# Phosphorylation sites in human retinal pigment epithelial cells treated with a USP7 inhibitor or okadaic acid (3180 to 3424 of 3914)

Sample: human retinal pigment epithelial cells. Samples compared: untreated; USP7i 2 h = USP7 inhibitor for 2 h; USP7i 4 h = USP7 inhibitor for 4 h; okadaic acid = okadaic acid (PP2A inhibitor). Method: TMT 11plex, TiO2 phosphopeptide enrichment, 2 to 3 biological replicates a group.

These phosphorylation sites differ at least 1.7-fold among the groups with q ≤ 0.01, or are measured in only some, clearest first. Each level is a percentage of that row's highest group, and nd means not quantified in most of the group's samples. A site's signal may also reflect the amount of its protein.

| gene | residue | accession | description | untreated | USP7i 2 h | USP7i 4 h | okadaic acid |
| --- | --- | --- | --- | --- | --- | --- | --- |
| LMO7 | S1493 | Q8WWI1 | LIM domain only protein 7 | 55 | 70 | 91 | 100 |
| SMG5 | S843 | Q9UPR3 | Nonsense-mediated mRNA decay factor SMG5 | 46 | 54 | 56 | 100 |
| ZC3H7B | S364 | Q9UGR2 | Zinc finger CCCH domain-containing protein 7B | 49 | 61 | 54 | 100 |
| PPP1R13L | S102 | Q8WUF5 | RelA-associated inhibitor | 48 | 61 | 71 | 100 |
| ITGA3 | S1042 | P26006 | Integrin alpha-3 | 51 | 90 | 88 | 100 |
| NCOR2 | S1262 | Q9Y618 | Nuclear receptor corepressor 2 | 45 | 52 | 49 | 100 |
| SRRM2 | S1073 | Q9UQ35 | Serine/arginine repetitive matrix protein 2 | 100 | 88 | 100 | 57 |
| RETREG3 | S313 | Q86VR2 | Reticulophagy regulator 3 | 100 | 57 | 54 | 55 |
| RABEPK | S137 | Q7Z6M1 | Rab9 effector protein with kelch motifs | 49 | 85 | 100 | 48 |
| AKAP1 | S142 | Q92667 | A-kinase anchor protein 1, mitochondrial | 56 | 44 | 50 | 100 |
| ZNF638 | S1401 | Q14966 | Zinc finger protein 638 | 100 | 50 | 56 | 73 |
| MYO18A | S2005 and/or S2006 | Q92614 | Unconventional myosin-XVIIIa | 100 | 89 | 81 | 57 |
| AHNAK | S5830 | Q09666 | Neuroblast differentiation-associated protein AHNAK | 46 | 62 | 83 | 100 |
| HDGF | S202 | P51858 | Hepatoma-derived growth factor | 74 | 100 | 66 | 48 |
| RHBDF1 | S8 | Q96CC6 | Inactive rhomboid protein 1 | 57 | 81 | 83 | 100 |
| NCOR2 | T1891 | Q9Y618 | Nuclear receptor corepressor 2 | 49 | 73 | 93 | 100 |
| MCM3 | T722 | P25205 | DNA replication licensing factor MCM3 | 100 | 76 | 57 | 68 |
| DPYSL2 | S537 | Q16555 | Dihydropyrimidinase-related protein 2 | 62 | 56 | 57 | 100 |
| ADD2 | S592 | P35612 | Beta-adducin | 100 | 69 | 54 | 62 |
| TMUB1 | T71 | Q9BVT8 | Transmembrane and ubiquitin-like domain-containing protein 1 | 68 | 57 | 68 | 100 |
| LIMA1 | S617 | Q9UHB6 | LIM domain and actin-binding protein 1 | 56 | 75 | 100 | 89 |
| CAST | S297 | P20810 | Calpastatin | 58 | 59 | 55 | 100 |
| PHLDB2 | T574 | Q86SQ0 | Pleckstrin homology-like domain family B member 2 | 57 | 83 | 100 | 61 |
| PPP1R13L | S110 | Q8WUF5 | RelA-associated inhibitor | 52 | 70 | 81 | 100 |
| SLTM | S909 | Q9NWH9 | SAFB-like transcription modulator | 60 | 54 | 52 | 100 |
| DSP | S22 | P15924 | Desmoplakin | 47 | 58 | 100 | 90 |
| CCAR2 | S922 | Q8N163 | Cell cycle and apoptosis regulator protein 2 | 52 | 71 | 100 | 59 |
| BCLAF1 | T840 | Q9NYF8 | Bcl-2-associated transcription factor 1 | 56 | 57 | 53 | 100 |
| ASAP3 | S862 | Q8TDY4 | Arf-GAP with SH3 domain, ANK repeat and PH domain-containing protein 3 | 49 | 91 | 100 | 67 |
| MCM4 | T19 | P33991 | DNA replication licensing factor MCM4 | 71 | 92 | 100 | 52 |
| MAP7D1 | S93 and/or T97 | Q3KQU3 | MAP7 domain-containing protein 1 | 67 | 74 | 100 | 46 |
| TGFB1I1 | S137 | O43294 | Transforming growth factor beta-1-induced transcript 1 protein | 57 | 90 | 100 | 77 |
| AKAP9 | S2685 | Q99996 | A-kinase anchor protein 9 | 51 | 56 | 52 | 100 |
| RANBP3 | Y115 | Q9H6Z4 | Ran-binding protein 3 | 100 | 61 | 45 | 62 |
| CEP170/PLIN5 | S1162 | Q5SW79 | Centrosomal protein of 170 kDa | 53 | 78 | 92 | 100 |
| LRP12 | S751 | Q9Y561 | Low-density lipoprotein receptor-related protein 12 | 53 | 59 | 59 | 100 |
| ARHGAP29 | S1029 | Q52LW3 | Rho GTPase-activating protein 29 | 100 | 63 | 78 | 57 |
| NCOA5 | S381 | Q9HCD5 | Nuclear receptor coactivator 5 | 70 | 60 | 55 | 100 |
| MYCBP2 | S2319 | O75592 | E3 ubiquitin-protein ligase MYCBP2 | 54 | 100 | 100 | 63 |
| SHC1 | Y427 | P29353 | SHC-transforming protein 1 | 57 | 89 | 100 | 48 |
| XPR1 | T690 | Q9UBH6 | Solute carrier family 53 member 1 | 52 | 76 | 100 | 85 |
| MYO9B | S1267 and/or T1271 | Q13459 | Unconventional myosin-IXb | 57 | 100 | 88 | 88 |
| WDR44 | S344 | Q5JSH3 | WD repeat-containing protein 44 | 72 | 100 | 94 | 58 |
| SPECC1L | S277 | Q69YQ0 | Cytospin-A | 42 | 54 | 50 | 100 |
| TP53BP1 | S500 | Q12888 | TP53-binding protein 1 | 100 | 48 | 47 | 62 |
| CDC42BPA | S1719 | Q5VT25 | Serine/threonine-protein kinase MRCK alpha | 100 | 76 | 51 | 68 |
| CEP170 | S1059 | Q5SW79 | Centrosomal protein of 170 kDa | 50 | 53 | 65 | 100 |
| PXN | S244 | P49023 | Paxillin | 100 | 78 | 84 | 50 |
| BCAP31 | S216 | P51572 | B-cell receptor-associated protein 31 | 52 | 98 | 100 | 57 |
| RAI14 | T297 | Q9P0K7 | Ankycorbin | 46 | 86 | 81 | 100 |
| KIAA1671 | S508 | Q9BY89 | Uncharacterized protein KIAA1671 | 50 | 69 | 67 | 100 |
| SCRIB | S1306 and/or S1309 | Q14160 | Protein scribble homolog | 100 | 55 | 56 | 62 |
| AHNAK2 | S4472 | Q8IVF2 | Protein AHNAK2 | 53 | 68 | 100 | 38 |
| SARM1 | S54 | Q6SZW1 | NAD(+) hydrolase SARM1 | 61 | 74 | 100 | 54 |
| CPSF7 | T203 | Q8N684 | Cleavage and polyadenylation specificity factor subunit 7 | 51 | 58 | 58 | 100 |
| HTATSF1 | S387 | O43719 | 17S U2 SnRNP complex component HTATSF1 | 57 | 88 | 100 | 72 |
| STMN1 | S25 | P16949 | Stathmin | 57 | 82 | 64 | 100 |
| ERC1 | S17 | Q8IUD2 | ELKS/Rab6-interacting/CAST family member 1 | 56 | 69 | 94 | 100 |
| AMPD2 | S46 | Q01433 | AMP deaminase 2 | 63 | 60 | 50 | 100 |
| PHF8 | S857 | Q9UPP1 | Histone lysine demethylase PHF8 | 100 | 68 | 53 | 61 |
| PRKDC | T2609 | P78527 | DNA-dependent protein kinase catalytic subunit | 43 | 66 | 49 | 100 |
| SRRM2 | S1482 | Q9UQ35 | Serine/arginine repetitive matrix protein 2 | 100 | 58 | 56 | 75 |
| HDGF | S103 | P51858 | Hepatoma-derived growth factor | 49 | 86 | 92 | 100 |
| ARHGAP29 | S1185 | Q52LW3 | Rho GTPase-activating protein 29 | 56 | 85 | 100 | 77 |
| MAP2K2 | T394 | P36507 | Dual specificity mitogen-activated protein kinase kinase 2 | 100 | 53 | 52 | 77 |
| LMO7 | S1207 | Q8WWI1 | LIM domain only protein 7 | 55 | 54 | 59 | 100 |
| RAF1/ARAF | S624 | P04049 | RAF proto-oncogene serine/threonine-protein kinase | 40 | 68 | 100 | 79 |
| LMO7 | S1500 | Q8WWI1 | LIM domain only protein 7 | 54 | 75 | 100 | 87 |
| RSL1D1 | T340 | O76021 | Ribosomal L1 domain-containing protein 1 | 100 | 86 | 73 | 50 |
| CEP170 | S472 | Q5SW79 | Centrosomal protein of 170 kDa | 54 | 59 | 70 | 100 |
| LRRC41 | S281 | Q15345 | Leucine-rich repeat-containing protein 41 | 55 | 60 | 59 | 100 |
| TRIM28 | S479 | Q13263 | Transcription intermediary factor 1-beta | 56 | 84 | 81 | 100 |
| PIK3C2A | S1553 | O00443 | Phosphatidylinositol 4-phosphate 3-kinase C2 domain-containing subunit alpha | 54 | 67 | 100 | 53 |
| PRXL2A | S226 | Q9BRX8 | Peroxiredoxin-like 2A | 85 | 48 | 100 | 65 |
| AHNAK | S110 | Q09666 | Neuroblast differentiation-associated protein AHNAK | 69 | 52 | 59 | 100 |
| COBLL1 | S256 | Q53SF7 | Cordon-bleu protein-like 1 | 51 | 69 | 75 | 100 |
| KPNA3 | S56 | O00505 | Importin subunit alpha-4 | 45 | 90 | 100 | 97 |
| USP32 | S1372 | Q8NFA0 | Ubiquitin carboxyl-terminal hydrolase 32 | 77 | 87 | 100 | 48 |
| STRADA | S2 | Q7RTN6 | STE20-related kinase adapter protein alpha | 50 | 59 | 71 | 100 |
| SPECC1L | S384 and/or S385 | Q69YQ0 | Cytospin-A | 100 | 67 | 53 | 57 |
| CEP170B | S1574 | Q9Y4F5 | Centrosomal protein of 170 kDa protein B | 61 | 48 | 59 | 100 |
| MTMR1 | S647 | Q13613 | Phosphatidylinositol-3-phosphate phosphatase MTMR1 | 54 | 69 | 95 | 100 |
| USP36 | S18 | Q9P275 | Ubiquitin carboxyl-terminal hydrolase 36 | 49 | 100 | 98 | 100 |
| ANXA2/ANXA2P2 | S127 | P07355 | Annexin A2 | 76 | 49 | 49 | 100 |
| SERF2 | S21 | P84101 | Small EDRK-rich factor 2 | 49 | 94 | 100 | 67 |
| PTPN1 | S50 | P18031 | Tyrosine-protein phosphatase non-receptor type 1 | 55 | 71 | 100 | 62 |
| ARHGAP29 | S1019 | Q52LW3 | Rho GTPase-activating protein 29 | 59 | 50 | 57 | 100 |
| NPM1 | S254 | P06748 | Nucleophosmin | 88 | 100 | 77 | 51 |
| CDK12 | S323 and/or S325 | Q9NYV4 | Cyclin-dependent kinase 12 | 100 | 71 | 64 | 52 |
| PRRC2A | S166 | P48634 | Protein PRRC2A | 52 | 58 | 61 | 100 |
| MICAL3 | S1221 | Q7RTP6 | [F-actin]-monooxygenase MICAL3 | 58 | 95 | 100 | 77 |
| ABL2 | T815 | P42684 | Tyrosine-protein kinase ABL2 | 57 | 80 | 100 | 100 |
| MPZL1 | S204 | O95297 | Myelin protein zero-like protein 1 | 70 | 44 | 54 | 100 |
| SORT1 | S825 | Q99523 | Sortilin | 100 | 71 | 91 | 57 |
| PALM2AKAP2 | S377 | Q9Y2D5 | PALM2-AKAP2 fusion protein | 75 | 67 | 49 | 100 |
| ASPSCR1 | S502 | Q9BZE9 | Tether containing UBX domain for GLUT4 | 56 | 84 | 100 | 83 |
| EIF3B | S119 | P55884 | Eukaryotic translation initiation factor 3 subunit B | 57 | 67 | 58 | 100 |
| LIN54 | S310 | Q6MZP7 | Protein lin-54 homolog | 78 | 87 | 100 | 44 |
| PPP1R12A | S995 | O14974 | Protein phosphatase 1 regulatory subunit 12A | 51 | 74 | 83 | 100 |
| LIN54 | S314 | Q6MZP7 | Protein lin-54 homolog | 74 | 88 | 100 | 48 |
| MKI67 | T1139 | P46013 | Proliferation marker protein Ki-67 | 58 | 58 | 54 | 100 |
| SND1 | S426 | Q7KZF4 | Staphylococcal nuclease domain-containing protein 1 | 59 | 77 | 100 | 56 |
| CLSPN | S810 | Q9HAW4 | Claspin | 49 | 87 | 100 | 100 |
| H1-4 | T18 | P10412 | Histone H1.4 | 100 | 68 | 71 | 55 |
| DDX21 | T15 | Q9NR30 | Nucleolar RNA helicase 2 | 54 | 72 | 100 | 72 |
| NUCKS1 | S14 | Q9H1E3 | Nuclear ubiquitous casein and cyclin-dependent kinase substrate 1 | 41 | 41 | 71 | 100 |
| DGKH | S685 | Q86XP1 | Diacylglycerol kinase eta | 51 | 85 | 100 | 60 |
| WDR62 | S1228 | O43379 | WD repeat-containing protein 62 | 100 | 71 | 75 | 57 |
| EIF3A | S1188 | Q14152 | Eukaryotic translation initiation factor 3 subunit A | 56 | 60 | 53 | 100 |
| CWC22 | S831 | Q9HCG8 | Pre-mRNA-splicing factor CWC22 homolog | 54 | 84 | 100 | 76 |
| BIRC2 | S557 | Q13490 | Baculoviral IAP repeat-containing protein 2 | 67 | 59 | 51 | 100 |
| GIGYF2 | S201 | Q6Y7W6 | GRB10-interacting GYF protein 2 | 55 | 78 | 94 | 100 |
| SIRPA | S407 | P78324 | Tyrosine-protein phosphatase non-receptor type substrate 1 | 100 | 70 | 55 | 51 |
| PAK4 | S97 and/or S99 | O96013 | Serine/threonine-protein kinase PAK 4 | 51 | 59 | 57 | 100 |
| NIPBL | S280 and/or S284 | Q6KC79 | Nipped-B-like protein | 64 | 57 | 55 | 100 |
| MYO1C | S736 | O00159 | Unconventional myosin-Ic | 63 | 85 | 100 | 43 |
| NUP107 | T64 | P57740 | Nuclear pore complex protein Nup107 | 54 | 56 | 55 | 100 |
| FIP1L1 | S259 | Q6UN15 | Pre-mRNA 3'-end-processing factor FIP1 | 100 | 63 | 62 | 56 |
| SHROOM3 | S1221 | Q8TF72 | Protein Shroom3 | 65 | 77 | 100 | 51 |
| CIRBP | S152 | Q14011 | Cold-inducible RNA-binding protein | 51 | 99 | 100 | 94 |
| CHAMP1 | S675 | Q96JM3 | Chromosome alignment-maintaining phosphoprotein 1 | 100 | 83 | 89 | 58 |
| GOLGA2 | S126 | Q08379 | Golgin subfamily A member 2 | 51 | 59 | 50 | 100 |
| NUP107 | S11 | P57740 | Nuclear pore complex protein Nup107 | 54 | 84 | 93 | 100 |
| MLLT3 | S288 | P42568 | Protein AF-9 | 49 | 57 | 100 | 66 |
| MYO5A | S1652 | Q9Y4I1 | Unconventional myosin-Va | 56 | 95 | 93 | 100 |
| RBMX/RBMXL1 | S316 | P38159 | RNA-binding motif protein, X chromosome | 74 | 55 | 46 | 100 |
| CRIP2 | S115 | P52943 | Cysteine-rich protein 2 | 54 | 56 | 69 | 100 |
| DDX17 | S599 | Q92841 | Probable ATP-dependent RNA helicase DDX17 | 50 | 64 | 57 | 100 |
| KNL1 | S60 | Q8NG31 | Outer kinetochore KNL1 complex subunit KNL1 | 56 | 55 | 57 | 100 |
| MRC2 | S1458 | Q9UBG0 | C-type mannose receptor 2 | 72 | 83 | 100 | 56 |
| STXBP5 | S785 | Q5T5C0 | Syntaxin-binding protein 5 | 82 | 100 | 81 | 57 |
| OSBPL10 | S30 | Q9BXB5 | Oxysterol-binding protein-related protein 10 | 50 | 57 | 48 | 100 |
| DPYSL3 | T524 | Q14195 | Dihydropyrimidinase-related protein 3 | 57 | 77 | 100 | 96 |
| NAV1 | S90 | Q8NEY1 | Neuron navigator 1 | 65 | 91 | 100 | 57 |
| SVIL | S1120 | O95425 | Supervillin | 55 | 80 | 99 | 100 |
| CEP170B | S711 | Q9Y4F5 | Centrosomal protein of 170 kDa protein B | 58 | 66 | 76 | 100 |
| MTMR10 | S769 | Q9NXD2 | Myotubularin-related protein 10 | 65 | 48 | 46 | 100 |
| MAP7D1 | S722 | Q3KQU3 | MAP7 domain-containing protein 1 | 51 | 72 | 91 | 100 |
| CAMK2G | T37 | Q13555 | Calcium/calmodulin-dependent protein kinase type II subunit gamma | 60 | 90 | 100 | 54 |
| SPEN | S1255 | Q96T58 | Msx2-interacting protein | 53 | 81 | 75 | 100 |
| MAN2A2 | S665 and/or S670 | P49641 | Alpha-mannosidase 2x | 100 | 69 | 54 | 76 |
| RABGEF1 | S124 | Q9UJ41 | Rab5 GDP/GTP exchange factor | 65 | 56 | 66 | 100 |
| PEAK1 | S701 | Q9H792 | Inactive tyrosine-protein kinase PEAK1 | 53 | 79 | 100 | 54 |
| MN1 | S1007 | Q10571 | Transcriptional activator MN1 | 71 | 95 | 100 | 53 |
| NUCKS1 | S61 | Q9H1E3 | Nuclear ubiquitous casein and cyclin-dependent kinase substrate 1 | 95 | 100 | 71 | 57 |
| DEAF1 | S176 | O75398 | Deformed epidermal autoregulatory factor 1 homolog | 100 | 78 | 53 | 70 |
| LMO7 | S1516 | Q8WWI1 | LIM domain only protein 7 | 54 | 56 | 67 | 100 |
| VAPB | T164 | O95292 | Vesicle-associated membrane protein-associated protein B/C | 63 | 39 | 52 | 100 |
| MACF1 | T5327 | Q9UPN3 | Microtubule-actin cross-linking factor 1, isoforms 1/2/3/4/5 | 74 | 65 | 55 | 100 |
| PPP1R12A | S912 | O14974 | Protein phosphatase 1 regulatory subunit 12A | 46 | 76 | 100 | 73 |
| LNPEP | S80 | Q9UIQ6 | Leucyl-cystinyl aminopeptidase | 100 | 43 | 53 | 49 |
| EDC4 | S723 | Q6P2E9 | Enhancer of mRNA-decapping protein 4 | 68 | 79 | 100 | 58 |
| RPS14 | S139 | P62263 | Small ribosomal subunit protein uS11 | 52 | 81 | 100 | 82 |
| RANBP3 | S101 | Q9H6Z4 | Ran-binding protein 3 | 100 | 74 | 54 | 71 |
| RPS6KA4 | T687 | O75676 | Ribosomal protein S6 kinase alpha-4 | 56 | 100 | 82 | 64 |
| AKAP8 | S328 | O43823 | A-kinase anchor protein 8 | 100 | 93 | 93 | 57 |
| ASCC2 | S706 | Q9H1I8 | Activating signal cointegrator 1 complex subunit 2 | 62 | 57 | 61 | 100 |
| DNMBP | S1258 | Q6XZF7 | Dynamin-binding protein | 53 | 74 | 64 | 100 |
| NFIB | S328 | O00712 | Nuclear factor 1 B-type | 54 | 88 | 100 | 71 |
| NIFK | T223 | Q9BYG3 | MKI67 FHA domain-interacting nucleolar phosphoprotein | 100 | 64 | 50 | 68 |
| MPRIP | S372 | Q6WCQ1 | Myosin phosphatase Rho-interacting protein | 48 | 78 | 100 | 40 |
| MAP1B | T527 | P46821 | Microtubule-associated protein 1B | 52 | 70 | 79 | 100 |
| DCBLD2 | S727 | Q96PD2 | Discoidin, CUB and LCCL domain-containing protein 2 | 54 | 56 | 57 | 100 |
| CEP170 | S589 | Q5SW79 | Centrosomal protein of 170 kDa | 48 | 50 | 72 | 100 |
| TNIK | S541 | Q9UKE5 | TRAF2 and NCK-interacting protein kinase | 100 | 60 | 48 | 60 |
| SUFU | S346 | Q9UMX1 | Suppressor of fused homolog | 100 | 79 | 64 | 57 |
| PKP2 | S155 | Q99959 | Plakophilin-2 | 59 | 87 | 100 | 55 |
| KDM2B | S474 | Q8NHM5 | Lysine-specific demethylase 2B | 100 | 73 | 65 | 50 |
| CEP170B | S619 | Q9Y4F5 | Centrosomal protein of 170 kDa protein B | 55 | 78 | 92 | 100 |
| RELA | S45 | Q04206 | Transcription factor p65 | 62 | 84 | 100 | 57 |
| RRP1B | S736 | Q14684 | Ribosomal RNA processing protein 1 homolog B | 79 | 55 | 52 | 100 |
| ALKBH5 | S375 | Q6P6C2 | RNA demethylase ALKBH5 | 80 | 62 | 52 | 100 |
| MRGBP | S195 | Q9NV56 | MRG/MORF4L-binding protein | 76 | 49 | 57 | 100 |
| RPRD2 | T723 | Q5VT52 | Regulation of nuclear pre-mRNA domain-containing protein 2 | 57 | 61 | 51 | 100 |
| PLEKHG3 | S759 | A1L390 | Pleckstrin homology domain-containing family G member 3 | 57 | 54 | 71 | 100 |
| EIF3A | S881 | Q14152 | Eukaryotic translation initiation factor 3 subunit A | 100 | 56 | 63 | 81 |
| CLASP2 | S499 and/or S503 and/or S507 | O75122 | CLIP-associating protein 2 | 80 | 40 | 63 | 100 |
| BAG3 | S283 | O95817 | BAG family molecular chaperone regulator 3 | 71 | 57 | 57 | 100 |
| GRWD1 | S344 | Q9BQ67 | Glutamate-rich WD repeat-containing protein 1 | 63 | 72 | 100 | 56 |
| TBC1D1 | S503 | Q86TI0 | TBC1 domain family member 1 | 51 | 61 | 49 | 100 |
| AHNAK | S5739 | Q09666 | Neuroblast differentiation-associated protein AHNAK | 53 | 55 | 57 | 100 |
| HJURP | S412 | Q8NCD3 | Holliday junction recognition protein | 100 | 52 | 56 | 64 |
| PPP1CA | T320 | P62136 | Serine/threonine-protein phosphatase PP1-alpha catalytic subunit | 60 | 61 | 100 | 50 |
| HNRNPC | S138 | P07910 | Heterogeneous nuclear ribonucleoproteins C1/C2 | 49 | 56 | 60 | 100 |
| SH3RF1 | S532 | Q7Z6J0 | E3 ubiquitin-protein ligase SH3RF1 | 55 | 82 | 100 | 76 |
| GTF2F1 | S377 and/or S380 | P35269 | General transcription factor IIF subunit 1 | 100 | 81 | 57 | 47 |
| MIA2/CTAGE1 | S1243 | Q96PC5 | Melanoma inhibitory activity protein 2 | 59 | 53 | 65 | 100 |
| ERC1 | S37 | Q8IUD2 | ELKS/Rab6-interacting/CAST family member 1 | 57 | 100 | 84 | 63 |
| PDCD11 | S26 | Q14690 | Protein RRP5 homolog | 47 | 86 | 100 | 69 |
| STK33 | S87 | Q9BYT3 | Serine/threonine-protein kinase 33 | 58 | 97 | 100 | 89 |
| MARCHF7 | S300 | Q9H992 | E3 ubiquitin-protein ligase MARCHF7 | 54 | 78 | 100 | 72 |
| YLPM1 | Y1312 | P49750 | YLP motif-containing protein 1 | 100 | 51 | 50 | 90 |
| MPRIP | S977 | Q6WCQ1 | Myosin phosphatase Rho-interacting protein | 57 | 68 | 100 | 60 |
| CCAR2 | S195 | Q8N163 | Cell cycle and apoptosis regulator protein 2 | 56 | 61 | 61 | 100 |
| MAST4 | S914 | O15021 | Microtubule-associated serine/threonine-protein kinase 4 | 72 | 100 | 46 | 95 |
| INCENP | S143 | Q9NQS7 | Inner centromere protein | 54 | 80 | 100 | 65 |
| TAGLN | S186 | Q01995 | Transgelin | 66 | 62 | 58 | 100 |
| BUB1 | S459 | O43683 | Mitotic checkpoint serine/threonine-protein kinase BUB1 | 51 | 74 | 100 | 89 |
| HUWE1 | S1084 | Q7Z6Z7 | E3 ubiquitin-protein ligase HUWE1 | 86 | 62 | 57 | 100 |
| VASP | S239 | P50552 | Vasodilator-stimulated phosphoprotein | 57 | 98 | 87 | 100 |
| LIMA1 | S371 | Q9UHB6 | LIM domain and actin-binding protein 1 | 86 | 76 | 100 | 54 |
| SERINC1 | S351 | Q9NRX5 | Serine incorporator 1 | 67 | 53 | 53 | 100 |
| MOB1B/MOB1A | T35 | Q7L9L4 | MOB kinase activator 1B | 50 | 76 | 100 | 100 |
| MICALL2 | S153 | Q8IY33 | MICAL-like protein 2 | 49 | 63 | 100 | 48 |
| DCTN2 | S83 | Q13561 | Dynactin subunit 2 | 57 | 60 | 55 | 100 |
| CD2AP | T512 | Q9Y5K6 | CD2-associated protein | 100 | 79 | 79 | 58 |
| EPB41L2 | S550 | O43491 | Band 4.1-like protein 2 | 51 | 57 | 60 | 100 |
| BCLAF1 | S198 | Q9NYF8 | Bcl-2-associated transcription factor 1 | 54 | 60 | 91 | 100 |
| VIM | S205 | P08670 | Vimentin | 55 | 58 | 58 | 100 |
| WASF2 | S429 | Q9Y6W5 | Actin-binding protein WASF2 | 46 | 63 | 58 | 100 |
| SPATA2L | S317 | Q8IUW3 | Spermatogenesis-associated protein 2-like protein | 90 | 89 | 100 | 51 |
| NFIC | S337 | P08651 | Nuclear factor 1 C-type | 56 | 63 | 60 | 100 |
| ANKRD34A | S449 | Q69YU3 | Ankyrin repeat domain-containing protein 34A | 72 | 68 | 39 | 100 |
| AHCTF1 | S1218 | Q8WYP5 | Protein ELYS | 100 | 69 | 57 | 68 |
| TRIP11 | S464 | Q15643 | Thyroid receptor-interacting protein 11 | 66 | 50 | 54 | 100 |
| AHCTF1 | S1884 | Q8WYP5 | Protein ELYS | 53 | 90 | 99 | 100 |
| UBR4 | S1763 | Q5T4S7 | E3 ubiquitin-protein ligase UBR4 | 56 | 55 | 48 | 100 |
| GEM | S23 | P55040 | GTP-binding protein GEM | 100 | 85 | 56 | 97 |
| SRSF6 | S303 | Q13247 | Serine/arginine-rich splicing factor 6 | 100 | 67 | 57 | 63 |
| SEC61B | S49 | P60468 | Protein transport protein Sec61 subunit beta | 100 | 61 | 58 | 95 |
| PBRM1 | S498 | Q86U86 | Protein polybromo-1 | 100 | 49 | 52 | 98 |
| PSIP1 | T141 | O75475 | PC4 and SFRS1-interacting protein | 100 | 62 | 93 | 50 |
| PDAP1 | T18 | Q13442 | 28 kDa heat- and acid-stable phosphoprotein | 53 | 84 | 100 | 84 |
| PCNP | S147 | Q8WW12 | PEST proteolytic signal-containing nuclear protein | 51 | 65 | 81 | 100 |
| MCM6 | S762 | Q14566 | DNA replication licensing factor MCM6 | 73 | 77 | 100 | 51 |
| SCRIB | S1378 | Q14160 | Protein scribble homolog | 55 | 70 | 75 | 100 |
| NCL | S28 | P19338 | Nucleolin | 100 | 70 | 48 | 69 |
| FLNB | S983 | O75369 | Filamin-B | 49 | 88 | 100 | 82 |
| INCENP | S481 | Q9NQS7 | Inner centromere protein | 97 | 55 | 61 | 100 |
| QARS1 | S70 | P47897 | Glutamine--tRNA ligase | 46 | 73 | 100 | 48 |
| SRBD1 | S964 | Q8N5C6 | S1 RNA-binding domain-containing protein 1 | 55 | 63 | 67 | 100 |
| TNKS1BP1 | S1552 | Q9C0C2 | 182 kDa tankyrase-1-binding protein | 92 | 100 | 95 | 56 |
| SLC2A1 | S490 | P11166 | Solute carrier family 2, facilitated glucose transporter member 1 | 51 | 85 | 70 | 100 |
| LMNB1/LMNB2 | S393 | P20700 | Lamin-B1 | 100 | 62 | 52 | 60 |
| AHNAK | S3634 | Q09666 | Neuroblast differentiation-associated protein AHNAK | 57 | 47 | 47 | 100 |
| SERPINH1 | S141 | P50454 | Serpin H1 | 43 | 48 | 57 | 100 |
| SNX2/SNX1 | S365 | O60749 | Sorting nexin-2 | 52 | 63 | 100 | 70 |
| FLYWCH2 | S21 | Q96CP2 | FLYWCH family member 2 | 100 | 62 | 53 | 72 |
| MYO18A | S2002 | Q92614 | Unconventional myosin-XVIIIa | 100 | 71 | 64 | 56 |
| PARVA | S14 | Q9NVD7 | Alpha-parvin | 56 | 100 | 69 | 60 |
| ETV6 | S271 | P41212 | Transcription factor ETV6 | 50 | 99 | 100 | 74 |
| SMAD2/SMAD3/SMAD9 | T172 | Q15796 | Mothers against decapentaplegic homolog 2 | 45 | 58 | 100 | 49 |
| EIF4G3 | S1409 | O43432 | Eukaryotic translation initiation factor 4 gamma 3 | 100 | 62 | 55 | 58 |
| THRAP3 | S320 | Q9Y2W1 | Thyroid hormone receptor-associated protein 3 | 100 | 60 | 52 | 56 |
| TCEA1 | S135 | P23193 | Transcription elongation factor A protein 1 | 55 | 72 | 100 | 82 |